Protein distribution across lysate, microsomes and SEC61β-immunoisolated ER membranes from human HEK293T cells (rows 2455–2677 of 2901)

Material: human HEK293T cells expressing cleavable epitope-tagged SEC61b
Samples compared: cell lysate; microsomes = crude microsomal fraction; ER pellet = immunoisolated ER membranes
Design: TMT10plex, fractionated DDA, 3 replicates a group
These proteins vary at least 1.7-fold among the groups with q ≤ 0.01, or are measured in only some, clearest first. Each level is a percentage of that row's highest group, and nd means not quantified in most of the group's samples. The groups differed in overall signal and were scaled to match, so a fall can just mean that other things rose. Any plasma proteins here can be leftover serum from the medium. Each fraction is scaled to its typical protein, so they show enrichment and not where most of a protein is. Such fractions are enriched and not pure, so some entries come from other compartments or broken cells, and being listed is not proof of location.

UBR5 (E3 ubiquitin-protein ligase UBR5) [O95071]: cell lysate = 52, microsomes = 100, ER pellet = 94; MED17 (Mediator of RNA polymerase II transcription subunit 17) [Q9NVC6]: cell lysate = 85, microsomes = 100, ER pellet = 52; AGO3 (Protein argonaute-3) [Q9H9G7]: cell lysate = 52, microsomes = 100, ER pellet = 60; SEPTIN11 (Septin-11) [Q9NVA2]: cell lysate = 100, microsomes = 75, ER pellet = 49; PSMD4 (26S proteasome non-ATPase regulatory subunit 4) [P55036]: cell lysate = 66, microsomes = 100, ER pellet = 50; PRPF38B (Pre-mRNA-splicing factor 38B) [Q5VTL8]: cell lysate = 100, microsomes = 52, ER pellet = 46; RBMS1 (RNA-binding motif, single-stranded-interacting protein 1) [P29558]: cell lysate = 46, microsomes = 100, ER pellet = 51; DDX42 (ATP-dependent RNA helicase DDX42) [Q86XP3]: cell lysate = 100, microsomes = 64, ER pellet = 53; POLD1 (DNA polymerase delta catalytic subunit) [P28340]: cell lysate = 100, microsomes = 77, ER pellet = 49; EWSR1 (RNA-binding protein EWS) [Q01844]: cell lysate = 100, microsomes = 70, ER pellet = 45; SNW1 (SNW domain-containing protein 1) [Q13573]: cell lysate = 46, microsomes = 100, ER pellet = 64; RPS27L (Ribosomal protein eS27-like) [Q71UM5]: cell lysate = 44, microsomes = 81, ER pellet = 100; SSX2IP (Afadin- and alpha-actinin-binding protein) [Q9Y2D8]: cell lysate = 49, microsomes = 100, ER pellet = 63; PI4KB (Phosphatidylinositol 4-kinase beta) [Q9UBF8]: cell lysate = 44, microsomes = 48, ER pellet = 100; NELFA (Negative elongation factor A) [Q9H3P2]: cell lysate = 100, microsomes = 72, ER pellet = 43; HNRNPA1 (Heterogeneous nuclear ribonucleoprotein A1) [P09651]: cell lysate = 49, microsomes = 100, ER pellet = 45; PALS2 (Protein PALS2) [Q9NZW5]: cell lysate = 100, microsomes = 96, ER pellet = 47; AFG2B (ATPase family gene 2 protein homolog B) [Q9BVQ7]: cell lysate = 46, microsomes = 56, ER pellet = 100; GID8 (Glucose-induced degradation protein 8 homolog) [Q9NWU2]: cell lysate = 70, microsomes = 100, ER pellet = 49; FHOD1 (FH1/FH2 domain-containing protein 1) [Q9Y613]: cell lysate = 93, microsomes = 44, ER pellet = 100; NSFL1C (NSFL1 cofactor p47) [Q9UNZ2]: cell lysate = 100, microsomes = 55, ER pellet = 44; LRRC49 (Leucine-rich repeat-containing protein 49) [Q8IUZ0]: cell lysate = 58, microsomes = 100, ER pellet = 55; METTL1 (tRNA (guanine-N(7)-)-methyltransferase) [Q9UBP6]: cell lysate = 100, microsomes = 74, ER pellet = 46; PSPC1 (Paraspeckle component 1) [Q8WXF1]: cell lysate = 100, microsomes = 50, ER pellet = 63; POTEI (POTE ankyrin domain family member I) [P0CG38]: cell lysate = 60, microsomes = 100, ER pellet = 47; FLOT1 (Flotillin-1) [O75955]: cell lysate = 72, microsomes = 100, ER pellet = 47.
TLE4 (Transducin-like enhancer protein 4) [Q04727]: cell lysate = 100, microsomes = 48, ER pellet = 54; PPP3CB (Serine/threonine-protein phosphatase 2B catalytic subunit beta isoform) [P16298]: cell lysate = 100, microsomes = 71, ER pellet = 46; N4BP3 (NEDD4-binding protein 3) [O15049]: cell lysate = 50, microsomes = 100, ER pellet = 99; TRIP10 (Cdc42-interacting protein 4) [Q15642]: cell lysate = 100, microsomes = 72, ER pellet = 49; SLC25A11 (Mitochondrial 2-oxoglutarate/malate carrier protein) [Q02978]: cell lysate = 100, microsomes = 48, ER pellet = 64; SECISBP2L (Selenocysteine insertion sequence-binding protein 2-like) [Q93073]: cell lysate = 47, microsomes = 87, ER pellet = 100; ARPC1B (Actin-related protein 2/3 complex subunit 1B) [O15143]: cell lysate = 72, microsomes = 100, ER pellet = 49; RPRD2 (Regulation of nuclear pre-mRNA domain-containing protein 2) [Q5VT52]: cell lysate = 100, microsomes = 49, ER pellet = 54; FANCD2 (Fanconi anemia group D2 protein) [Q9BXW9]: cell lysate = 100, microsomes = 55, ER pellet = 51; COPS5 (COP9 signalosome complex subunit 5) [Q92905]: cell lysate = 78, microsomes = 100, ER pellet = 48; ZC3HC1 (Zinc finger C3HC-type protein 1) [Q86WB0]: cell lysate = 100, microsomes = 57, ER pellet = 45; TRMT1L (tRNA (guanine(27)-N(2))-dimethyltransferase) [Q7Z2T5]: cell lysate = 83, microsomes = 100, ER pellet = 47; PYGB (Glycogen phosphorylase, brain form) [P11216]: cell lysate = 68, microsomes = 100, ER pellet = 48; AK2 (Adenylate kinase 2, mitochondrial) [P54819]: cell lysate = 100, microsomes = 49, ER pellet = 78; PAPOLG (Poly(A) polymerase gamma) [Q9BWT3]: cell lysate = 75, microsomes = 51, ER pellet = 100; BCCIP (BRCA2 and CDKN1A-interacting protein) [Q9P287]: cell lysate = 100, microsomes = 72, ER pellet = 53; ERH (Enhancer of rudimentary homolog) [P84090]: cell lysate = 48, microsomes = 100, ER pellet = 69; RCC1L (RCC1-like G exchanging factor-like protein) [Q96I51]: cell lysate = 79, microsomes = 49, ER pellet = 100; ANP32B (Acidic leucine-rich nuclear phosphoprotein 32 family member B) [Q92688]: cell lysate = 100, microsomes = 54, ER pellet = 46; N4BP2 (NEDD4-binding protein 2) [Q86UW6]: cell lysate = 61, microsomes = 100, ER pellet = 53; LARP4 (La-related protein 4) [Q71RC2]: cell lysate = 46, microsomes = 100, ER pellet = 77; MAP1B (Microtubule-associated protein 1B) [P46821]: cell lysate = 100, microsomes = 68, ER pellet = 48; KARS1 (Lysine--tRNA ligase) [Q15046]: cell lysate = 59, microsomes = 100, ER pellet = 52; PRKRIP1 (PRKR-interacting protein 1) [Q9H875]: cell lysate = 52, microsomes = 100, ER pellet = 51; ZNF622 (Cytoplasmic 60S subunit biogenesis factor ZNF622) [Q969S3]: cell lysate = 100, microsomes = 71, ER pellet = 49; DRAP1 (Dr1-associated corepressor) [Q14919]: cell lysate = 100, microsomes = 48, ER pellet = 95.
SLC25A13 (Electrogenic aspartate/glutamate antiporter SLC25A13, mitochondrial) [Q9UJS0]: cell lysate = 100, microsomes = 49, ER pellet = 58; NCAPG2 (Condensin-2 complex subunit G2) [Q86XI2]: cell lysate = 100, microsomes = 73, ER pellet = 51; GNA11 (Guanine nucleotide-binding protein subunit alpha-11) [P29992]: cell lysate = 51, microsomes = 88, ER pellet = 100; NCAPH2 (Condensin-2 complex subunit H2) [Q6IBW4]: cell lysate = 100, microsomes = 80, ER pellet = 54; ACP2 (Lysosomal acid phosphatase) [P11117]: cell lysate = 56, microsomes = 100, ER pellet = 92; EHD4 (EH domain-containing protein 4) [Q9H223]: cell lysate = 62, microsomes = 55, ER pellet = 100; SLC25A10 (Mitochondrial dicarboxylate carrier) [Q9UBX3]: cell lysate = 100, microsomes = 54, ER pellet = 75; KPNA6 (Importin subunit alpha-7) [O60684]: cell lysate = 100, microsomes = 84, ER pellet = 50; SECISBP2 (Selenocysteine insertion sequence-binding protein 2) [Q96T21]: cell lysate = 100, microsomes = 93, ER pellet = 45; DNAJA3 (DnaJ homolog subfamily A member 3, mitochondrial) [Q96EY1]: cell lysate = 100, microsomes = 51, ER pellet = 63; ILF3 (Interleukin enhancer-binding factor 3) [Q12906]: cell lysate = 52, microsomes = 100, ER pellet = 49; BBS2 (BBSome complex member BBS2) [Q9BXC9]: cell lysate = 51, microsomes = 68, ER pellet = 100; NUP188 (Nucleoporin NUP188) [Q5SRE5]: cell lysate = 54, microsomes = 46, ER pellet = 100; MAT2B (Methionine adenosyltransferase 2 subunit beta) [Q9NZL9]: cell lysate = 100, microsomes = 73, ER pellet = 52; UBE2J1 (Ubiquitin-conjugating enzyme E2 J1) [Q9Y385]: cell lysate = 46, microsomes = 85, ER pellet = 100; RIPK1 (Receptor-interacting serine/threonine-protein kinase 1) [Q13546]: cell lysate = 82, microsomes = 47, ER pellet = 100; RABGAP1L (Rab GTPase-activating protein 1-like) [Q5R372]: cell lysate = 100, microsomes = 49, ER pellet = 48; ERCC4 (DNA repair endonuclease XPF) [Q92889]: cell lysate = 81, microsomes = 52, ER pellet = 100; PFDN2 (Prefoldin subunit 2) [Q9UHV9]: cell lysate = 58, microsomes = 100, ER pellet = 55; PRC1 (Protein regulator of cytokinesis 1) [O43663]: cell lysate = 100, microsomes = 54, ER pellet = 59; SYAP1 (Synapse-associated protein 1) [Q96A49]: cell lysate = 55, microsomes = 96, ER pellet = 100; TTC14 (Tetratricopeptide repeat protein 14) [Q96N46]: cell lysate = 46, microsomes = 55, ER pellet = 100; TENT4A (Terminal nucleotidyltransferase 4A) [Q5XG87]: cell lysate = 53, microsomes = 100, ER pellet = 58; SEC23A (Protein transport protein Sec23A) [Q15436]: cell lysate = 75, microsomes = 100, ER pellet = 50; AMOT (Angiomotin) [Q4VCS5]: cell lysate = 100, microsomes = 56, ER pellet = 50; ZNF346 (Zinc finger protein 346) [Q9UL40]: cell lysate = 49, microsomes = 79, ER pellet = 100.
ILKAP (Integrin-linked kinase-associated serine/threonine phosphatase 2C) [Q9H0C8]: cell lysate = 100, microsomes = 51, ER pellet = 48; USP15 (Ubiquitin carboxyl-terminal hydrolase 15) [Q9Y4E8]: cell lysate = 100, microsomes = 68, ER pellet = 50; HJURP (Holliday junction recognition protein) [Q8NCD3]: cell lysate = 47, microsomes = 100, ER pellet = 68; POLQ (DNA polymerase theta) [O75417]: cell lysate = 46, microsomes = 100, ER pellet = 57; MAPRE2 (Microtubule-associated protein RP/EB family member 2) [Q15555]: cell lysate = 100, microsomes = 62, ER pellet = 53; RPA2 (Replication protein A 32 kDa subunit) [P15927]: cell lysate = 100, microsomes = 73, ER pellet = 50; WAPL (Wings apart-like protein homolog) [Q7Z5K2]: cell lysate = 100, microsomes = 51, ER pellet = 52; FAM117B (Protein FAM117B) [Q6P1L5]: cell lysate = 100, microsomes = 72, ER pellet = 49; RPP30 (Ribonuclease P protein subunit p30) [P78346]: cell lysate = 51, microsomes = 100, ER pellet = 64; TPGS1 (Tubulin polyglutamylase complex subunit 1) [Q6ZTW0]: cell lysate = 49, microsomes = 100, ER pellet = 85; DENND4A (C-myc promoter-binding protein) [Q7Z401]: cell lysate = 99, microsomes = 100, ER pellet = 53; WDR26 (WD repeat-containing protein 26) [Q9H7D7]: cell lysate = 92, microsomes = 100, ER pellet = 55; CCDC6 (Coiled-coil domain-containing protein 6) [Q16204]: cell lysate = 52, microsomes = 71, ER pellet = 100; ZNF408 (Zinc finger protein 408) [Q9H9D4]: cell lysate = 71, microsomes = 100, ER pellet = 49; TJP2 (Tight junction protein 2) [Q9UDY2]: cell lysate = 100, microsomes = 54, ER pellet = 56; NEPRO (Nucleolus and neural progenitor protein) [Q6NW34]: cell lysate = 46, microsomes = 67, ER pellet = 100; SMC6 (Structural maintenance of chromosomes protein 6) [Q96SB8]: cell lysate = 100, microsomes = 55, ER pellet = 49; AP3S1 (AP-3 complex subunit sigma-1) [Q92572]: cell lysate = 100, microsomes = 81, ER pellet = 48; UBE2V2 (Ubiquitin-conjugating enzyme E2 variant 2) [Q15819]: cell lysate = 100, microsomes = 60, ER pellet = 49; EXOSC9 (Exosome complex component RRP45) [Q06265]: cell lysate = 90, microsomes = 100, ER pellet = 48; SLAIN1 (SLAIN motif-containing protein 1) [Q8ND83]: cell lysate = 100, microsomes = 75, ER pellet = 54; WWP1 (NEDD4-like E3 ubiquitin-protein ligase WWP1) [Q9H0M0]: cell lysate = 56, microsomes = 100, ER pellet = 67; MAP2K6 (Dual specificity mitogen-activated protein kinase kinase 6) [P52564]: cell lysate = 100, microsomes = 47, ER pellet = 49; ZNF561 (Zinc finger protein 561) [Q8N587]: cell lysate = 55, microsomes = 100, ER pellet = 45; WDR48 (WD repeat-containing protein 48) [Q8TAF3]: cell lysate = 100, microsomes = 87, ER pellet = 50; PDCD2L (Programmed cell death protein 2-like) [Q9BRP1]: cell lysate = 100, microsomes = 49, ER pellet = nd.
BPNT1 (3'(2'),5'-bisphosphate nucleotidase 1) [O95861]: cell lysate = 79, microsomes = 100, ER pellet = 52; GRK2 (Beta-adrenergic receptor kinase 1) [P25098]: cell lysate = 100, microsomes = 51, ER pellet = 51; CIAO2B (Cytosolic iron-sulfur assembly component 2B) [Q9Y3D0]: cell lysate = 62, microsomes = 51, ER pellet = 100; MEN1 (Menin) [O00255]: cell lysate = 50, microsomes = 100, ER pellet = 54; MYO6 (Unconventional myosin-VI) [Q9UM54]: cell lysate = 51, microsomes = 100, ER pellet = 71; PTK2 (Focal adhesion kinase 1) [Q05397]: cell lysate = 100, microsomes = 60, ER pellet = 49; STK25 (Serine/threonine-protein kinase 25) [O00506]: cell lysate = 100, microsomes = 84, ER pellet = 50; RBM22 (Pre-mRNA-splicing factor RBM22) [Q9NW64]: cell lysate = 45, microsomes = 100, ER pellet = 48; FAM76B (Protein FAM76B) [Q5HYJ3]: cell lysate = 100, microsomes = 52, ER pellet = 54; THOC2 (THO complex subunit 2) [Q8NI27]: cell lysate = 68, microsomes = 100, ER pellet = 50; HDHD5 (Haloacid dehalogenase-like hydrolase domain-containing 5) [Q9BXW7]: cell lysate = 100, microsomes = 51, ER pellet = 59; GSTZ1 (Maleylacetoacetate isomerase) [O43708]: cell lysate = 100, microsomes = 52, ER pellet = 57; NOPCHAP1 (NOP protein chaperone 1) [Q8N5I9]: cell lysate = 58, microsomes = 50, ER pellet = 100; CDR2 (Cerebellar degeneration-related protein 2) [Q01850]: cell lysate = 48, microsomes = 100, ER pellet = 80; MED8 (Mediator of RNA polymerase II transcription subunit 8) [Q96G25]: cell lysate = 69, microsomes = 100, ER pellet = 54; FTL (Ferritin light chain) [P02792]: cell lysate = 47, microsomes = 100, ER pellet = 71; ANK3 (Ankyrin-3) [Q12955]: cell lysate = 100, microsomes = 53, ER pellet = 50; ISY1 (Pre-mRNA-splicing factor ISY1 homolog) [Q9ULR0]: cell lysate = 46, microsomes = 100, ER pellet = 63; DHRS11 (Dehydrogenase/reductase SDR family member 11) [Q6UWP2]: cell lysate = 100, microsomes = 67, ER pellet = 46; SMAD3 (Mothers against decapentaplegic homolog 3) [P84022]: cell lysate = 100, microsomes = 80, ER pellet = 48; TNPO2 (Transportin-2) [O14787]: cell lysate = 100, microsomes = 87, ER pellet = 49; KIF13B (Kinesin-like protein KIF13B) [Q9NQT8]: cell lysate = 100, microsomes = 68, ER pellet = 53; TOPBP1 (DNA topoisomerase 2-binding protein 1) [Q92547]: cell lysate = 92, microsomes = 54, ER pellet = 100; PLIN2 (Perilipin-2) [Q99541]: cell lysate = 50, microsomes = 95, ER pellet = 100; RTEL1 (Regulator of telomere elongation helicase 1) [Q9NZ71]: cell lysate = 50, microsomes = 87, ER pellet = 100; RB1 (Retinoblastoma-associated protein) [P06400]: cell lysate = 100, microsomes = 54, ER pellet = 54.
MAPK9 (Mitogen-activated protein kinase 9) [P45984]: cell lysate = 100, microsomes = 87, ER pellet = 48; STK10 (Serine/threonine-protein kinase 10) [O94804]: cell lysate = 100, microsomes = 68, ER pellet = 52; WHR1 (Winged helix repair factor 1) [P49842]: cell lysate = 47, microsomes = 100, ER pellet = 49; SATB2 (DNA-binding protein SATB2) [Q9UPW6]: cell lysate = 100, microsomes = 52, ER pellet = 88; PRMT6 (Protein arginine N-methyltransferase 6) [Q96LA8]: cell lysate = 100, microsomes = 64, ER pellet = 47; ANP32A (Acidic leucine-rich nuclear phosphoprotein 32 family member A) [P39687]: cell lysate = 100, microsomes = 49, ER pellet = 52; RNPEP (Aminopeptidase B) [Q9H4A4]: cell lysate = 100, microsomes = 82, ER pellet = 49; AGAP1 (Arf-GAP with GTPase, ANK repeat and PH domain-containing protein 1) [Q9UPQ3]: cell lysate = 68, microsomes = 54, ER pellet = 100; SMCHD1 (Structural maintenance of chromosomes flexible hinge domain-containing protein 1) [A6NHR9]: cell lysate = 100, microsomes = 63, ER pellet = 56; CPSF6 (Cleavage and polyadenylation specificity factor subunit 6) [Q16630]: cell lysate = 100, microsomes = 60, ER pellet = 53; TBCK (TBC domain-containing protein kinase-like protein) [Q8TEA7]: cell lysate = 100, microsomes = 82, ER pellet = 53; GPD1L (Glycerol-3-phosphate dehydrogenase 1-like protein) [Q8N335]: cell lysate = 46, microsomes = 72, ER pellet = 100; FDX1 (Adrenodoxin, mitochondrial) [P10109]: cell lysate = 100, microsomes = 96, ER pellet = 54; CCP110 (Centriolar coiled-coil protein of 110 kDa) [O43303]: cell lysate = 53, microsomes = 100, ER pellet = 75; LRBA (Lipopolysaccharide-responsive and beige-like anchor protein) [P50851]: cell lysate = 70, microsomes = 54, ER pellet = 100; RFC3 (Replication factor C subunit 3) [P40938]: cell lysate = 100, microsomes = 56, ER pellet = 52; PSMD1 (26S proteasome non-ATPase regulatory subunit 1) [Q99460]: cell lysate = 55, microsomes = 100, ER pellet = 47; SLC30A9 (Proton-coupled zinc antiporter SLC30A9, mitochondrial) [Q6PML9]: cell lysate = 100, microsomes = 49, ER pellet = 65; KDM5A (Lysine-specific demethylase 5A) [P29375]: cell lysate = 47, microsomes = 74, ER pellet = 100; BCAS2 (Pre-mRNA-splicing factor SPF27) [O75934]: cell lysate = 51, microsomes = 100, ER pellet = 61; PSMD14 (26S proteasome non-ATPase regulatory subunit 14) [O00487]: cell lysate = 52, microsomes = 100, ER pellet = 69; MAP3K7 (Mitogen-activated protein kinase kinase kinase 7) [O43318]: cell lysate = 84, microsomes = 52, ER pellet = 100; QTRT1 (Queuine tRNA-ribosyltransferase catalytic subunit 1) [Q9BXR0]: cell lysate = 51, microsomes = 49, ER pellet = 100; KNSTRN (Small kinetochore-associated protein) [Q9Y448]: cell lysate = 59, microsomes = 55, ER pellet = 100; CDK7 (Cyclin-dependent kinase 7) [P50613]: cell lysate = 50, microsomes = 88, ER pellet = 100; NOLC1 (Nucleolar and coiled-body phosphoprotein 1) [Q14978]: cell lysate = 100, microsomes = 51, ER pellet = 53.
TSG101 (Tumor susceptibility gene 101 protein) [Q99816]: cell lysate = 100, microsomes = 81, ER pellet = 55; TUBB3 (Tubulin beta-3 chain) [Q13509]: cell lysate = 100, microsomes = 81, ER pellet = 47; SPECC1L (Cytospin-A) [Q69YQ0]: cell lysate = 100, microsomes = 79, ER pellet = 52; VANGL2 (Vang-like protein 2) [Q9ULK5]: cell lysate = 49, microsomes = 68, ER pellet = 100; NHERF1 (Na(+)/H(+) exchange regulatory cofactor NHE-RF1) [O14745]: cell lysate = 60, microsomes = 52, ER pellet = 100; ORAI1 (Calcium release-activated calcium channel protein 1) [Q96D31]: cell lysate = 56, microsomes = 100, ER pellet = 77; LIMD2 (LIM domain-containing protein 2) [Q9BT23]: cell lysate = 59, microsomes = 100, ER pellet = 51; PSMA6 (Proteasome subunit alpha type-6) [P60900]: cell lysate = 51, microsomes = 100, ER pellet = 71; UQCRFS1 (Cytochrome b-c1 complex subunit Rieske, mitochondrial) [P47985]: cell lysate = 100, microsomes = 93, ER pellet = 51; BAIAP2L1 (BAR/IMD domain-containing adapter protein 2-like 1) [Q9UHR4]: cell lysate = 100, microsomes = 90, ER pellet = 55; MAVS (Mitochondrial antiviral-signaling protein) [Q7Z434]: cell lysate = 63, microsomes = 53, ER pellet = 100; STXBP3 (Syntaxin-binding protein 3) [O00186]: cell lysate = 47, microsomes = 72, ER pellet = 100; ADD2 (Beta-adducin) [P35612]: cell lysate = 68, microsomes = 52, ER pellet = 100; JMY (Junction-mediating and -regulatory protein) [Q8N9B5]: cell lysate = 64, microsomes = 55, ER pellet = 100; YWHAQ (14-3-3 protein theta) [P27348]: cell lysate = 100, microsomes = 91, ER pellet = 53; MYO1B (Unconventional myosin-Ib) [O43795]: cell lysate = 59, microsomes = 100, ER pellet = 51; SMARCB1 (SWI/SNF-related matrix-associated actin-dependent regulator of chromatin subfamily B member 1) [Q12824]: cell lysate = 100, microsomes = 87, ER pellet = 56; GTF2E2 (Transcription initiation factor IIE subunit beta) [P29084]: cell lysate = 100, microsomes = 64, ER pellet = 49; MTMR1 (Phosphatidylinositol-3-phosphate phosphatase MTMR1) [Q13613]: cell lysate = 100, microsomes = 85, ER pellet = 55; COQ8B (Atypical kinase COQ8B, mitochondrial) [Q96D53]: cell lysate = 100, microsomes = 48, ER pellet = 74; CCDC186 (Coiled-coil domain-containing protein 186) [Q7Z3E2]: cell lysate = 100, microsomes = 77, ER pellet = 56; NSD1 (Histone-lysine N-methyltransferase, H3 lysine-36 specific) [Q96L73]: cell lysate = 48, microsomes = 80, ER pellet = 100; MCM2 (DNA replication licensing factor MCM2) [P49736]: cell lysate = 100, microsomes = 74, ER pellet = 48; CSPP1 (Centrosome and spindle pole-associated protein 1) [Q1MSJ5]: cell lysate = 64, microsomes = 100, ER pellet = 55; DDX19B (ATP-dependent RNA helicase DDX19B) [Q9UMR2]: cell lysate = 100, microsomes = 60, ER pellet = 49; ZFHX4 (Zinc finger homeobox protein 4) [Q86UP3]: cell lysate = 100, microsomes = 57, ER pellet = 48.
TTK (Dual specificity protein kinase TTK) [P33981]: cell lysate = 100, microsomes = 65, ER pellet = 56; ITCH (E3 ubiquitin-protein ligase Itchy homolog) [Q96J02]: cell lysate = 74, microsomes = 100, ER pellet = 55; NDUFV1 (NADH dehydrogenase [ubiquinone] flavoprotein 1, mitochondrial) [P49821]: cell lysate = 100, microsomes = 58, ER pellet = 50; NUTF2 (Nuclear transport factor 2) [P61970]: cell lysate = 90, microsomes = 100, ER pellet = 52; CLUH (Clustered mitochondria protein homolog) [O75153]: cell lysate = 100, microsomes = 74, ER pellet = 53; MED4 (Mediator of RNA polymerase II transcription subunit 4) [Q9NPJ6]: cell lysate = 55, microsomes = 80, ER pellet = 100; VDAC1 (Non-selective voltage-gated ion channel VDAC1) [P21796]: cell lysate = 100, microsomes = 47, ER pellet = 55; DYNC1I2 (Cytoplasmic dynein 1 intermediate chain 2) [Q13409]: cell lysate = 82, microsomes = 100, ER pellet = 53; NEK1 (Serine/threonine-protein kinase Nek1) [Q96PY6]: cell lysate = 100, microsomes = 83, ER pellet = 52; SRSF11 (Serine/arginine-rich splicing factor 11) [Q05519]: cell lysate = 100, microsomes = 51, ER pellet = 59; INTS2 (Integrator complex subunit 2) [Q9H0H0]: cell lysate = 70, microsomes = 100, ER pellet = 53; ATP9B (Probable phospholipid-transporting ATPase IIB) [O43861]: cell lysate = 52, microsomes = 97, ER pellet = 100; WDR6 (tRNA (34-2'-O)-methyltransferase regulator WDR6) [Q9NNW5]: cell lysate = 62, microsomes = 100, ER pellet = 53; IWS1 (Protein IWS1 homolog) [Q96ST2]: cell lysate = 100, microsomes = 55, ER pellet = 69; MARCHF5 (E3 ubiquitin-protein ligase MARCHF5) [Q9NX47]: cell lysate = 55, microsomes = 48, ER pellet = 100; TTF2 (Transcription termination factor 2) [Q9UNY4]: cell lysate = 100, microsomes = 71, ER pellet = 52; TIA1 (Cytotoxic granule associated RNA binding protein TIA1) [P31483]: cell lysate = 96, microsomes = 51, ER pellet = 100; TNKS1BP1 (182 kDa tankyrase-1-binding protein) [Q9C0C2]: cell lysate = 56, microsomes = 60, ER pellet = 100; PNO1 (RNA-binding protein PNO1) [Q9NRX1]: cell lysate = 90, microsomes = 100, ER pellet = 49; INTS1 (Integrator complex subunit 1) [Q8N201]: cell lysate = 54, microsomes = 100, ER pellet = 75; LAMTOR5 (Ragulator complex protein LAMTOR5) [O43504]: cell lysate = 88, microsomes = 100, ER pellet = 54; SLC25A17 (Peroxisomal membrane protein PMP34) [O43808]: cell lysate = 48, microsomes = 54, ER pellet = 100; FYN (Tyrosine-protein kinase Fyn) [P06241]: cell lysate = 100, microsomes = 86, ER pellet = 54; ACOT7 (Cytosolic acyl coenzyme A thioester hydrolase) [O00154]: cell lysate = 64, microsomes = 51, ER pellet = 100; ARIH1 (E3 ubiquitin-protein ligase ARIH1) [Q9Y4X5]: cell lysate = 100, microsomes = 52, ER pellet = 88; COPS4 (COP9 signalosome complex subunit 4) [Q9BT78]: cell lysate = 100, microsomes = 66, ER pellet = 53.
UBE4B (Ubiquitin conjugation factor E4 B) [O95155]: cell lysate = 100, microsomes = 54, ER pellet = 85; PPP1R8 (Nuclear inhibitor of protein phosphatase 1) [Q12972]: cell lysate = 98, microsomes = 50, ER pellet = 100; CAPZA2 (F-actin-capping protein subunit alpha-2) [P47755]: cell lysate = 80, microsomes = 100, ER pellet = 53; CHD6 (Chromodomain-helicase-DNA-binding protein 6) [Q8TD26]: cell lysate = 100, microsomes = 79, ER pellet = 53; ANKMY2 (Ankyrin repeat and MYND domain-containing protein 2) [Q8IV38]: cell lysate = 70, microsomes = 54, ER pellet = 100; CXorf38 (Uncharacterized protein CXorf38) [Q8TB03]: cell lysate = 100, microsomes = 54, ER pellet = 54; ZKSCAN5 (Zinc finger protein with KRAB and SCAN domains 5) [Q9Y2L8]: cell lysate = 52, microsomes = 100, ER pellet = 50; MRPL1 (Large ribosomal subunit protein uL1m) [Q9BYD6]: cell lysate = 100, microsomes = 53, ER pellet = 54; TTC27 (Tetratricopeptide repeat protein 27) [Q6P3X3]: cell lysate = 100, microsomes = 71, ER pellet = 56; PSMA2 (Proteasome subunit alpha type-2) [P25787]: cell lysate = 51, microsomes = 100, ER pellet = 60; SLC7A6 (Y+L amino acid transporter 2) [Q92536]: cell lysate = 50, microsomes = 78, ER pellet = 100; NSL1 (Kinetochore-associated protein NSL1 homolog) [Q96IY1]: cell lysate = 63, microsomes = 100, ER pellet = 53; ZNF322 (Zinc finger protein 322) [Q6U7Q0]: cell lysate = 52, microsomes = 100, ER pellet = 50; ZNF16 (Zinc finger protein 16) [P17020]: cell lysate = 53, microsomes = 100, ER pellet = 49; ALDH9A1 (4-trimethylaminobutyraldehyde dehydrogenase) [P49189]: cell lysate = 100, microsomes = 55, ER pellet = 80.